# Proteomes of day-12 human induced neurons lacking ATG12 or the ER-phagy receptors TEX264 and CCPG1

Neurons were made from H9 human embryonic stem cells by NGN2 induction and harvested at day 12. Wild-type cells were compared with ATG12 knockouts and with cells lacking both TEX264 and CCPG1. ATG12 is needed to attach LC3/GABARAP proteins to autophagosome membranes, so its loss blocks autophagy. TEX264 and CCPG1 are ER-membrane receptors that tag ER for autophagic removal.

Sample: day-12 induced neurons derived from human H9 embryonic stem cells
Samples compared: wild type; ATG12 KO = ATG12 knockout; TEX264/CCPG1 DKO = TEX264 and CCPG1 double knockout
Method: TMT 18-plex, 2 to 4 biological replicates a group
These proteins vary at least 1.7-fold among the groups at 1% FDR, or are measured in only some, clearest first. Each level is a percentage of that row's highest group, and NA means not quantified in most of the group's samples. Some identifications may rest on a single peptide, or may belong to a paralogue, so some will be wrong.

CALCOCO1 – Calcium-binding and coiled-coil domain-containing protein 1 [Q9P1Z2]; wild type = 11, ATG12 KO = 100, TEX264/CCPG1 DKO = 12
PRKAR1A – cAMP-dependent protein kinase type I-alpha regulatory subunit [P10644]; wild type = 24, ATG12 KO = 100, TEX264/CCPG1 DKO = 28
GABARAPL2 – Gamma-aminobutyric acid receptor-associated protein-like 2 [P60520]; wild type = 29, ATG12 KO = 100, TEX264/CCPG1 DKO = 30
CEP131 – Centrosomal protein of 131 kDa [Q9UPN4]; wild type = 30, ATG12 KO = 100, TEX264/CCPG1 DKO = 30
AKAP11 – A-kinase anchor protein 11 [Q9UKA4]; wild type = 33, ATG12 KO = 100, TEX264/CCPG1 DKO = 33
GABARAP – Gamma-aminobutyric acid receptor-associated protein [O95166]; wild type = 39, ATG12 KO = 100, TEX264/CCPG1 DKO = 40
ANXA1 – Annexin A1 [P04083]; wild type = 44, ATG12 KO = 30, TEX264/CCPG1 DKO = 100
ATG16L1 – Autophagy-related protein 16-1 [Q676U5]; wild type = 93, ATG12 KO = 38, TEX264/CCPG1 DKO = 100
CTSC – Dipeptidyl peptidase 1 [P53634]; wild type = 30, ATG12 KO = 31, TEX264/CCPG1 DKO = 100
PRKACB – cAMP-dependent protein kinase catalytic subunit beta [P22694]; wild type = 51, ATG12 KO = 100, TEX264/CCPG1 DKO = 45
RB1CC1 – RB1-inducible coiled-coil protein 1 [Q8TDY2]; wild type = 100, ATG12 KO = 51, TEX264/CCPG1 DKO = 97
PCM1 – Pericentriolar material 1 protein [Q15154]; wild type = 53, ATG12 KO = 100, TEX264/CCPG1 DKO = 53
MLLT11 – Protein AF1q [Q13015]; wild type = 22, ATG12 KO = 38, TEX264/CCPG1 DKO = 100
SF3B5 – Splicing factor 3B subunit 5 [Q9BWJ5]; wild type = 25, ATG12 KO = 32, TEX264/CCPG1 DKO = 100
NSUN4 – 5-cytosine rRNA methyltransferase NSUN4 [Q96CB9]; wild type = 99, ATG12 KO = 100, TEX264/CCPG1 DKO = 43
NTS – Neurotensin/neuromedin N [P30990]; wild type = 100, ATG12 KO = 47, TEX264/CCPG1 DKO = 80
PRKACA – cAMP-dependent protein kinase catalytic subunit alpha [P17612]; wild type = 54, ATG12 KO = 100, TEX264/CCPG1 DKO = 54
BPNT2 – Golgi-resident adenosine 3',5'-bisphosphate 3'-phosphatase [Q9NX62]; wild type = 55, ATG12 KO = 100, TEX264/CCPG1 DKO = 59
PCSK1N – ProSAAS [Q9UHG2]; wild type = 100, ATG12 KO = 56, TEX264/CCPG1 DKO = 44
TAX1BP1 – Tax1-binding protein 1 [Q86VP1]; wild type = 59, ATG12 KO = 100, TEX264/CCPG1 DKO = 56
PTMS – Parathymosin [P20962]; wild type = 100, ATG12 KO = 91, TEX264/CCPG1 DKO = 44
SOD1 – Superoxide dismutase [Cu-Zn] [P00441]; wild type = 44, ATG12 KO = 59, TEX264/CCPG1 DKO = 100
MKI67 – Proliferation marker protein Ki-67 [P46013]; wild type = 47, ATG12 KO = 47, TEX264/CCPG1 DKO = 100
SOX3 – Transcription factor SOX-3 [P41225]; wild type = 88, ATG12 KO = 53, TEX264/CCPG1 DKO = 100
CTSB – Cathepsin B [P07858]; wild type = 44, ATG12 KO = 50, TEX264/CCPG1 DKO = 100
FABP3 – Fatty acid-binding protein, heart [P05413]; wild type = 67, ATG12 KO = 100, TEX264/CCPG1 DKO = 56
ZNF512 – Zinc finger protein 512 [Q96ME7]; wild type = 55, ATG12 KO = 60, TEX264/CCPG1 DKO = 100
CRABP1 – Cellular retinoic acid-binding protein 1 [P29762]; wild type = 100, ATG12 KO = 51, TEX264/CCPG1 DKO = 76
TMEFF1 – Tomoregulin-1 [Q8IYR6]; wild type = 47, ATG12 KO = 48, TEX264/CCPG1 DKO = 100
HMGA2 – High mobility group protein HMGI-C [P52926]; wild type = 100, ATG12 KO = 56, TEX264/CCPG1 DKO = 91
GNB1 – Guanine nucleotide-binding protein G(I)/G(S)/G(T) subunit beta-1 [P62873]; wild type = 43, ATG12 KO = 44, TEX264/CCPG1 DKO = 100
MXRA7 – Matrix-remodeling-associated protein 7 [P84157]; wild type = 87, ATG12 KO = 100, TEX264/CCPG1 DKO = 55
HSPA2 – Heat shock-related 70 kDa protein 2 [P54652]; wild type = 57, ATG12 KO = 67, TEX264/CCPG1 DKO = 100
PTMA – Prothymosin alpha [P06454]; wild type = 100, ATG12 KO = 93, TEX264/CCPG1 DKO = 54
DBI – Acyl-CoA-binding protein [P07108]; wild type = 31, ATG12 KO = 100, TEX264/CCPG1 DKO = 73
ATG5 – Autophagy protein 5 [Q9H1Y0]; wild type = 94, ATG12 KO = 50, TEX264/CCPG1 DKO = 100
GLO1 – Lactoylglutathione lyase [Q04760]; wild type = 53, ATG12 KO = 59, TEX264/CCPG1 DKO = 100
MYL6B – Myosin light chain 6B [P14649]; wild type = 55, ATG12 KO = 74, TEX264/CCPG1 DKO = 100
NIPSNAP1 – Protein NipSnap homolog 1 [Q9BPW8]; wild type = 54, ATG12 KO = 55, TEX264/CCPG1 DKO = 100
ELAVL4 – ELAV-like protein 4 [P26378]; wild type = 77, ATG12 KO = 100, TEX264/CCPG1 DKO = 40
PRUNE2 – Protein prune homolog 2 [Q8WUY3]; wild type = 70, ATG12 KO = 100, TEX264/CCPG1 DKO = 55
CHCHD3 – MICOS complex subunit MIC19 [Q9NX63]; wild type = 100, ATG12 KO = 95, TEX264/CCPG1 DKO = 55
TMSB15A – Thymosin beta-15A [P0CG34]; wild type = 36, ATG12 KO = 100, TEX264/CCPG1 DKO = 69
TMSB10 – Thymosin beta-10 [P63313]; wild type = 35, ATG12 KO = 100, TEX264/CCPG1 DKO = 67
GNG2 – Guanine nucleotide-binding protein G(I)/G(S)/G(O) subunit gamma-2 [P59768]; wild type = 58, ATG12 KO = 61, TEX264/CCPG1 DKO = 100
SPARC – SPARC [P09486]; wild type = 55, ATG12 KO = 62, TEX264/CCPG1 DKO = 100
SYP – Synaptophysin [P08247]; wild type = 57, ATG12 KO = 57, TEX264/CCPG1 DKO = 100
ZNF738 – Zinc finger protein 738 [Q8NE65]; wild type = 50, ATG12 KO = 56, TEX264/CCPG1 DKO = 100
COX6B1 – Cytochrome c oxidase subunit 6B1 [P14854]; wild type = 52, ATG12 KO = 71, TEX264/CCPG1 DKO = 100
DDAH2 – Putative hydrolase DDAH2 [O95865]; wild type = 56, ATG12 KO = 61, TEX264/CCPG1 DKO = 100
MDN1 – Midasin [Q9NU22]; wild type = 49, ATG12 KO = 58, TEX264/CCPG1 DKO = 100
TRMT112 – Multifunctional methyltransferase subunit TRM112-like protein [Q9UI30]; wild type = 53, ATG12 KO = 71, TEX264/CCPG1 DKO = 100
CPLX2 – Complexin-2 [Q6PUV4]; wild type = 76, ATG12 KO = 100, TEX264/CCPG1 DKO = 57
GRAMD1A – Protein Aster-A [Q96CP6]; wild type = 100, ATG12 KO = 67, TEX264/CCPG1 DKO = 51
CALM1 – CALM_HUMAN Calmodulin [P62158]; wild type = 75, ATG12 KO = 100, TEX264/CCPG1 DKO = 55

Cargo receptors such as CALCOCO1 and TAX1BP1, and the ATG8-family proteins GABARAP and GABARAPL2, are highest in ATG12-deficient neurons. PKA subunits (PRKAR1A, PRKACA, PRKACB) rise there too, together with AKAP11, which is known to deliver PKA to autophagy, while ATG16L1 and RB1CC1 are lower. Proteins that peak in the double knockout, such as MKI67, annexin A1 and cathepsins B and C, may partly reflect differences in differentiation between clonal lines.